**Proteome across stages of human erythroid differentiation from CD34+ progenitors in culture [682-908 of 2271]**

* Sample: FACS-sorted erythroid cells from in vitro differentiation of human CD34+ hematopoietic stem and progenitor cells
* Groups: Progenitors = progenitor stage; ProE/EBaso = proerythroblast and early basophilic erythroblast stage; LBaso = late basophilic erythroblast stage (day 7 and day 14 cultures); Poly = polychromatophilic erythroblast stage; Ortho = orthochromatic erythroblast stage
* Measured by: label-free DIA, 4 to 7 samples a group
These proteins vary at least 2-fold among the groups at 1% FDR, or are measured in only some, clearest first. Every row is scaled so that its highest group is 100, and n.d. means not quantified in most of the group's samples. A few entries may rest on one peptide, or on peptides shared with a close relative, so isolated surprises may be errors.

gene,accession,protein,Progenitors,ProE/EBaso,LBaso,Poly,Ortho
PDIA6,Q15084,Protein disulfide-isomerase A6,100,61,54,42,35
GYPB,P06028,Glycophorin-B,n.d.,17,60,100,82
FGFR1OP2,Q9NVK5,FGFR1 oncogene partner 2,28,28,40,62,100
GPD1L,Q8N335,Glycerol-3-phosphate dehydrogenase 1-like protein,100,77,59,45,36
EP300,Q09472,Histone acetyltransferase p300,38,43,48,59,100
SPAG5,Q96R06,Sperm-associated antigen 5,44,73,88,100,39
CCDC88C,Q9P219,Protein Daple,25,79,100,9,n.d.
PRSS57,Q6UWY2,Serine protease 57,100,12,n.d.,16,n.d.
PCK2,Q16822,"Phosphoenolpyruvate carboxykinase [GTP], mitochondrial",33,32,42,71,100
NUDT1,P36639,Oxidized purine nucleoside triphosphate hydrolase,40,62,73,96,100
PYCR2,Q96C36,Pyrroline-5-carboxylate reductase 2,34,46,60,100,89
PIH1D1,Q9NWS0,PIH1 domain-containing protein 1,100,84,72,55,28
C1QB,P02746,Complement C1q subcomponent subunit B,6,8,54,21,100
CEP57,Q86XR8,Centrosomal protein of 57 kDa,28,38,55,100,67
TMBIM6,F8VR05,"Isoform of P55061, Bax inhibitor 1",100,62,50,45,28
XRN2,Q9H0D6,5'-3' exoribonuclease 2,100,93,75,64,38
HNRNPDL,O14979,Heterogeneous nuclear ribonucleoprotein D-like,100,73,67,57,39
DLC1,Q96QB1,Rho GTPase-activating protein 7,27,36,51,100,28
FAM83D,Q9H4H8,Protein FAM83D,34,60,74,100,37
TBL3,Q12788,Transducin beta-like protein 3,100,94,83,56,37
ADSS2,P30520,Adenylosuccinate synthetase isozyme 2,100,77,64,55,36
ALOX5AP,P20292,Arachidonate 5-lipoxygenase-activating protein,100,8,11,n.d.,n.d.
RHOC,P08134,Rho-related GTP-binding protein RhoC,100,n.d.,17,n.d.,n.d.
FUCA2,Q9BTY2,Plasma alpha-L-fucosidase,100,50,29,19,25
CAP1,Q01518,Adenylyl cyclase-associated protein 1,100,43,38,33,37
TESC,Q96BS2,Calcineurin B homologous protein 3,40,50,67,88,100
NTPCR,Q9BSD7,Cancer-related nucleoside-triphosphatase,100,77,68,53,36
POMT1,Q5JT02,"Isoform of Q9Y6A1, Protein O-mannosyl-transferase 1",29,29,40,72,100
CD81,P60033,CD81 antigen,100,96,77,45,15
BUB1B,O60566,Mitotic checkpoint serine/threonine-protein kinase BUB1 beta,61,84,100,93,27
SNX3,O60493,Sorting nexin-3,41,47,52,71,100
PRMT1,Q99873,Protein arginine N-methyltransferase 1,100,75,63,40,31
FAM136A,Q96C01,Protein FAM136A,100,70,55,41,34
PEX19,P40855,Peroxisomal biogenesis factor 19,31,36,36,41,100
RPAP3,Q9H6T3,RNA polymerase II-associated protein 3,100,87,78,60,27
COA4,Q9NYJ1,"Cytochrome c oxidase assembly factor 4 homolog, mitochondrial",100,89,67,47,26
MANF,P55145,Mesencephalic astrocyte-derived neurotrophic factor,100,58,51,34,30
PRKAR1A,P10644,cAMP-dependent protein kinase type I-alpha regulatory subunit,100,30,35,49,74
DMD,P11532,Dystrophin,18,23,34,68,100
ANKRD17,O75179,Ankyrin repeat domain-containing protein 17,100,83,71,49,29
RAD51,Q06609,DNA repair protein RAD51 homolog 1,84,100,99,76,20
CD58,P19256,Lymphocyte function-associated antigen 3,23,24,33,53,100
SOD1,P00441,Superoxide dismutase [Cu-Zn],45,45,48,61,100
PBDC1,Q9BVG4,Protein PBDC1,100,81,69,57,40
TMEM128,Q5BJH2,Transmembrane protein 128,100,95,75,8,n.d.
SWAP70,Q9UH65,Switch-associated protein 70,100,42,36,30,32
FGD3,Q5JSP0,"FYVE, RhoGEF and PH domain-containing protein 3",100,64,50,5,n.d.
SEPTIN6,Q14141,Septin-6,100,43,34,29,28
TMED3,Q9Y3Q3,Transmembrane emp24 domain-containing protein 3,100,52,50,40,15
LGALS9,O00182,Galectin-9,100,47,42,25,27
UTP11,Q9Y3A2,Probable U3 small nucleolar RNA-associated protein 11,100,95,80,50,29
SMC2,O95347,Structural maintenance of chromosomes protein 2,43,52,66,94,100
RXRA,P19793,Retinoic acid receptor RXR-alpha,37,60,83,100,75
APEH,P13798,Acylamino-acid-releasing enzyme,38,51,59,76,100
XXYLT1,Q8NBI6,Xyloside xylosyltransferase 1,100,90,73,54,30
RIPOR1,Q6ZS17,Rho family-interacting cell polarization regulator 1,31,81,97,100,55
WDR74,Q6RFH5,WD repeat-containing protein 74,97,100,84,59,32
CAVIN1,Q6NZI2,Caveolae-associated protein 1,100,40,20,36,n.d.
VAMP2,P63027,Vesicle-associated membrane protein 2,35,43,56,74,100
SLC30A1,Q9Y6M5,Proton-coupled zinc antiporter SLC30A1,34,45,56,75,100
BST2,Q10589,Bone marrow stromal antigen 2,78,100,65,13,n.d.
SLC3A2,P08195,Amino acid transporter heavy chain SLC3A2,36,32,48,81,100
FOXK1,P85037,Forkhead box protein K1,100,82,68,35,11
PPIB,P23284,Peptidyl-prolyl cis-trans isomerase B,100,51,45,39,37
RAB23,Q9ULC3,Ras-related protein Rab-23,40,57,69,100,98
PYGL,P06737,"Glycogen phosphorylase, liver form",100,45,35,28,28
C1QC,P02747,Complement C1q subcomponent subunit C,7,10,53,25,100
SLC18B1,Q6NT16,MFS-type transporter SLC18B1,28,43,44,54,100
UBE2O,Q9C0C9,(E3-independent) E2 ubiquitin-conjugating enzyme,37,36,41,56,100
CARHSP1,Q9Y2V2,Calcium-regulated heat-stable protein 1,36,40,48,79,100
MRPS6,P82932,Small ribosomal subunit protein bS6m,100,84,70,41,36
LRCH4,O75427,Leucine-rich repeat and calponin homology domain-containing protein 4,100,49,44,37,27
RNPEP,Q9H4A4,Aminopeptidase B,100,63,50,40,40
KIF4A,O95239,Chromosome-associated kinesin KIF4A,41,59,77,100,77
DENND4A,Q7Z401,C-myc promoter-binding protein,35,43,56,67,100
STRADB,Q9C0K7,STE20-related kinase adapter protein beta,19,28,34,48,100
SPPL2B,Q8TCT7,Signal peptide peptidase-like 2B,92,95,100,68,18
CHAF1A,Q13111,Chromatin assembly factor 1 subunit A,91,100,93,81,33
PEX26,Q7Z412,Peroxisome assembly protein 26,91,100,81,65,27
PPM1B,O75688,Protein phosphatase 1B,41,35,43,71,100
KATNAL1,Q9BW62,Katanin p60 ATPase-containing subunit A-like 1,17,24,44,56,100
POGLUT2,Q6UW63,Protein O-glucosyltransferase 2,100,58,49,30,n.d.
CD63,P08962,CD63 antigen,100,62,50,39,26
RAB3IP,Q96QF0,Rab-3A-interacting protein,21,n.d.,35,56,100
STK26,Q9P289,Serine/threonine-protein kinase 26,100,66,54,39,36
SLC7A1,P30825,High affinity cationic amino acid transporter 1,28,34,44,56,100
CASP4,P49662,Caspase-4,100,52,38,23,n.d.
NECTIN1,Q15223,Nectin-1,28,34,27,29,100
ANKRA2,Q9H9E1,Ankyrin repeat family A protein 2,31,23,42,78,100
AP2S1,P53680,AP-2 complex subunit sigma,28,34,45,70,100
ENG,P17813,Endoglin,66,100,61,16,12
GMPR2,Q9P2T1,GMP reductase 2,47,36,37,49,100
NAPG,Q99747,Gamma-soluble NSF attachment protein,38,46,52,65,100
BCL11A,Q9H165,BCL11 transcription factor A,34,53,63,95,100
POLR1C,O15160,DNA-directed RNA polymerases I and III subunit RPAC1,100,87,70,49,38
TTC17,Q96AE7,Tetratricopeptide repeat protein 17,100,45,18,19,n.d.
ARHGAP23,Q9P227,Rho GTPase-activating protein 23,100,16,15,23,18
AGO1,Q9UL18,Protein argonaute-1,26,26,32,45,100
ELANE,P08246,Neutrophil elastase,100,14,15,18,18
BTF3L4,Q96K17,Transcription factor BTF3 homolog 4,39,43,47,65,100
FAM3A,P98173,Protein FAM3A,78,100,94,61,33
NMD3,Q96D46,60S ribosomal export protein NMD3,100,98,91,53,30
HERC1,Q15751,Probable E3 ubiquitin-protein ligase HERC1,36,38,51,63,100
TMPO,G5E972,"Isoform of P42166, Lamina-associated polypeptide 2, isoforms beta/gamma",39,43,51,88,100
ABCG2,Q9UNQ0,Broad substrate specificity ATP-binding cassette transporter ABCG2,19,39,53,80,100
NIBAN2,Q96TA1,Protein Niban 2,88,100,81,62,40
H3-3A,P84243,Histone H3.3,26,25,29,59,100
BIN2,Q9UBW5,Bridging integrator 2,100,26,20,17,13
PM20D2,Q8IYS1,Xaa-Arg dipeptidase,100,81,65,42,24
SARS1,P49591,"Serine--tRNA ligase, cytoplasmic",39,52,57,71,100
ETFDH,Q16134,"Electron transfer flavoprotein-ubiquinone oxidoreductase, mitochondrial",44,51,54,76,100
PYGB,P11216,"Glycogen phosphorylase, brain form",100,44,39,32,36
FN3K,Q9H479,Fructosamine-3-kinase,31,70,81,86,100
CEP170,Q5SW79,Centrosomal protein of 170 kDa,100,78,70,60,25
ZNF598,Q86UK7,E3 ubiquitin-protein ligase ZNF598,28,28,27,36,100
NOP53,Q9NZM5,Ribosome biogenesis protein NOP53,100,96,82,49,29
DONSON,Q9NYP3,Protein downstream neighbor of Son,30,60,80,100,n.d.
FTSJ3,Q8IY81,pre-rRNA 2'-O-ribose RNA methyltransferase FTSJ3,100,97,89,62,40
IRAG2,Q12912,"Inositol 1,4,5-triphosphate receptor associated 2",41,13,8,18,100
C1QA,P02745,Complement C1q subcomponent subunit A,7,13,65,23,100
ATM,Q13315,Serine-protein kinase ATM,7,7,7,6,100
PLXDC2,Q6UX71,Plexin domain-containing protein 2,100,9,n.d.,n.d.,n.d.
RFTN1,Q14699,Raftlin,100,18,12,9,n.d.
INCENP,Q9NQS7,Inner centromere protein,31,43,62,100,46
ETFB,P38117,Electron transfer flavoprotein subunit beta,43,57,69,84,100
TRMT2A,Q8IZ69,tRNA (uracil-5-)-methyltransferase homolog A,100,87,72,57,38
GSN,P06396,Gelsolin,100,22,28,36,49
GALK1,P51570,Galactokinase,100,42,34,31,33
FLNA,P21333,Filamin-A,100,49,43,37,35
PEDS1-UBE2V1,I3L0A0,HCG2044781,41,52,60,70,100
MCRIP2,Q9BUT9,MAPK regulated corepressor interacting protein 2,99,100,68,21,n.d.
TXLNA,P40222,Alpha-taxilin,100,91,83,60,41
FRYL,O94915,Protein furry homolog-like,38,41,56,81,100
NR3C1,P04150,Glucocorticoid receptor,37,46,46,59,100
CCDC9,A0A2R8Y4Z8,"Isoform of Q9Y3X0, Coiled-coil domain-containing protein 9",39,50,58,76,100
EHD1,Q9H4M9,EH domain-containing protein 1,43,37,43,57,100
LIPA,P38571,Lysosomal acid lipase/cholesteryl ester hydrolase,100,64,49,40,31
EHD4,Q9H223,EH domain-containing protein 4,100,49,40,33,30
LZTFL1,Q9NQ48,Leucine zipper transcription factor-like protein 1,42,57,63,71,100
BOP1,Q14137,Ribosome biogenesis protein BOP1,96,100,87,55,35
NOB1,Q9ULX3,RNA-binding protein NOB1,100,95,94,48,29
CD2AP,Q9Y5K6,CD2-associated protein,38,39,49,77,100
BMP2K,Q9NSY1,BMP-2-inducible protein kinase,35,46,53,73,100
EEF2K,O00418,Eukaryotic elongation factor 2 kinase,69,79,100,50,19
ZNF746,Q6NUN9,Zinc finger protein 746,22,28,26,n.d.,100
SRSF9,Q13242,Serine/arginine-rich splicing factor 9,100,84,75,62,37
TOR4A,Q9NXH8,Torsin-4A,100,36,38,18,n.d.
GUK1,Q16774,Guanylate kinase,29,33,40,70,100
TP53BP1,Q12888,TP53-binding protein 1,100,76,58,48,37
ITGB3,P05106,Integrin beta-3,100,15,17,41,63
PVALB,P20472,Parvalbumin alpha,14,53,60,82,100
SERPINB6,P35237,Serpin B6,100,45,39,38,33
ANKH,Q9HCJ1,Mineralization regulator ANKH,29,12,39,100,n.d.
HDLBP,A0A024R4E5,"Isoform of Q00341, High density lipoprotein binding protein (Vigilin), isoform CRA_a",100,88,87,70,42
OCIAD2,Q56VL3,OCIA domain-containing protein 2,100,86,62,42,19
CLK2,P49760,Dual specificity protein kinase CLK2,100,98,84,66,30
MTO1,Q9Y2Z2,"5-taurinomethyluridine-[tRNA] synthase subunit MTO1, mitochondrial",27,27,29,35,100
E2F8,A0AVK6,Transcription factor E2F8,21,24,34,100,n.d.
DECR1,Q16698,"2,4-dienoyl-CoA reductase [(3E)-enoyl-CoA-producing], mitochondrial",36,43,49,78,100
RCC1L,Q96I51,RCC1-like G exchanging factor-like protein,100,91,68,44,31
TRIM21,P19474,E3 ubiquitin-protein ligase TRIM21,44,48,58,76,100
CKAP2,Q8WWK9,Cytoskeleton-associated protein 2,37,48,63,100,39
FSCN1,Q16658,Fascin,100,72,49,40,31
LRRFIP1,Q32MZ4,Leucine-rich repeat flightless-interacting protein 1,100,64,52,47,41
ISCA1,Q9BUE6,"Iron-sulfur cluster assembly 1 homolog, mitochondrial",41,48,42,53,100
MTSS1,O43312,Protein MTSS 1,100,100,89,71,33
WNK1,Q9H4A3,Serine/threonine-protein kinase WNK1,45,39,41,63,100
PCNT,O95613,Pericentrin,30,33,43,76,100
USP32,Q8NFA0,Ubiquitin carboxyl-terminal hydrolase 32,34,53,56,76,100
TGOLN2,O43493,Trans-Golgi network integral membrane protein 2,93,100,59,26,22
KIAA1671,Q9BY89,Uncharacterized protein KIAA1671,13,77,79,100,n.d.
DIP2B,Q9P265,Disco-interacting protein 2 homolog B,100,57,53,33,30
TAL1,P17542,T-cell acute lymphocytic leukemia protein 1,40,64,89,100,62
NT5C3A,Q9H0P0,Cytosolic 5'-nucleotidase 3A,49,41,40,46,100
DNMBP,Q6XZF7,Dynamin-binding protein,27,59,69,64,100
NOL6,Q9H6R4,Nucleolar protein 6,95,100,83,53,37
EPB41L2,E9PHY5,"Isoform of O43491, Band 4.1-like protein 2",100,57,46,27,31
ATP6V0A1,Q93050,V-type proton ATPase 116 kDa subunit a 1,39,46,53,66,100
MAP3K1,Q13233,Mitogen-activated protein kinase kinase kinase 1,100,86,77,58,25
CEBPB,P17676,CCAAT/enhancer-binding protein beta,43,22,38,72,100
DSTN,P60981,Destrin,100,88,58,44,34
SPTLC2,O15270,Serine palmitoyltransferase 2,93,99,100,66,37
LAT,O43561,Linker for activation of T-cells family member 1,100,13,n.d.,n.d.,n.d.
RPP25L,Q8N5L8,Ribonuclease P protein subunit p25-like protein,100,94,78,49,31
AIP,O00170,AH receptor-interacting protein,100,44,39,34,28
TNIK,Q9UKE5,TRAF2 and NCK-interacting protein kinase,100,41,35,22,n.d.
SH3BP5L,Q7L8J4,SH3 domain-binding protein 5-like,42,36,43,64,100
IBA57,Q5T440,"Iron-sulfur cluster assembly factor IBA57, mitochondrial",40,45,53,74,100
CLNS1A,P54105,Methylosome subunit pICln,100,87,74,36,24
RGS10,O43665,Regulator of G-protein signaling 10,39,46,61,80,100
MYB,P10242,Transcriptional activator Myb,19,19,20,100,n.d.
NCF4,Q15080,Neutrophil cytosol factor 4,46,14,23,55,100
TRIAP1,O43715,TP53-regulated inhibitor of apoptosis 1,91,100,87,54,38
ACAT1,P24752,"Acetyl-CoA acetyltransferase, mitochondrial",39,58,62,87,100
CFAP99,D6REC4,Cilia- and flagella-associated protein 99,n.d.,4,5,35,100
TAP2,X5CMH5,"Isoform of Q03519, Antigen peptide transporter 2",24,27,42,52,100
PANK4,Q9NVE7,4'-phosphopantetheine phosphatase,33,48,58,76,100
IRS2,Q9Y4H2,Insulin receptor substrate 2,29,51,64,60,100
MFGE8,Q08431,Lactadherin,100,77,53,12,n.d.
RNF130,Q86XS8,E3 ubiquitin-protein ligase RNF130,100,64,28,14,n.d.
ELOVL5,Q9NYP7,Very long chain fatty acid elongase 5,100,94,63,53,17
AKT1S1,Q96B36,Proline-rich AKT1 substrate 1,43,47,60,68,100
PIK3CG,P48736,"Phosphatidylinositol 4,5-bisphosphate 3-kinase catalytic subunit gamma isoform",25,53,62,77,100
STON2,Q8WXE9,Stonin-2,100,56,34,24,n.d.
TNPO2,O14787,Transportin-2,39,47,56,68,100
MAP7,Q14244,Ensconsin,100,57,49,58,27
LRPPRC,P42704,"Leucine-rich PPR motif-containing protein, mitochondrial",98,100,87,65,46
MACROH2A2,Q9P0M6,Core histone macro-H2A.2,93,89,100,31,34
LXN,Q9BS40,Latexin,35,49,57,85,100
SLC29A1,Q99808,Equilibrative nucleoside transporter 1,39,61,74,100,96
PTPN9,P43378,Tyrosine-protein phosphatase non-receptor type 9,100,24,18,n.d.,n.d.
DNAJC9,Q8WXX5,DnaJ homolog subfamily C member 9,41,52,61,92,100
DENND1A,Q8TEH3,DENN domain-containing protein 1A,38,47,55,78,100
MAP3K5,Q99683,Mitogen-activated protein kinase kinase kinase 5,31,29,33,58,100
CHMP4B,Q9H444,Charged multivesicular body protein 4b,44,50,59,76,100
PPP4R3B,Q5MIZ7,Serine/threonine-protein phosphatase 4 regulatory subunit 3B,87,96,100,88,32
USP14,P54578,Ubiquitin carboxyl-terminal hydrolase 14,47,51,61,74,100
RRM1,P23921,Ribonucleoside-diphosphate reductase large subunit,64,86,100,88,34
IMPDH1,P20839,Inosine-5'-monophosphate dehydrogenase 1,87,100,87,70,37
KIF2C,Q99661,Kinesin-like protein KIF2C,43,52,67,100,54
WDR12,Q9GZL7,Ribosome biogenesis protein WDR12,91,100,84,62,34
BUB1,O43683,Mitotic checkpoint serine/threonine-protein kinase BUB1,20,25,29,38,100
TMEM63B,Q5T3F8,Mechanosensitive cation channel TMEM63B,26,34,54,66,100
ATP6V1D,Q9Y5K8,V-type proton ATPase subunit D,40,45,53,66,100
PDCL3,Q9H2J4,Phosducin-like protein 3,100,99,88,60,38
HLA-DPB1,P04440,"HLA class II histocompatibility antigen, DP beta 1 chain",100,17,n.d.,n.d.,n.d.
BLTP3A,Q6BDS2,Bridge-like lipid transfer protein family member 3A,39,55,67,85,100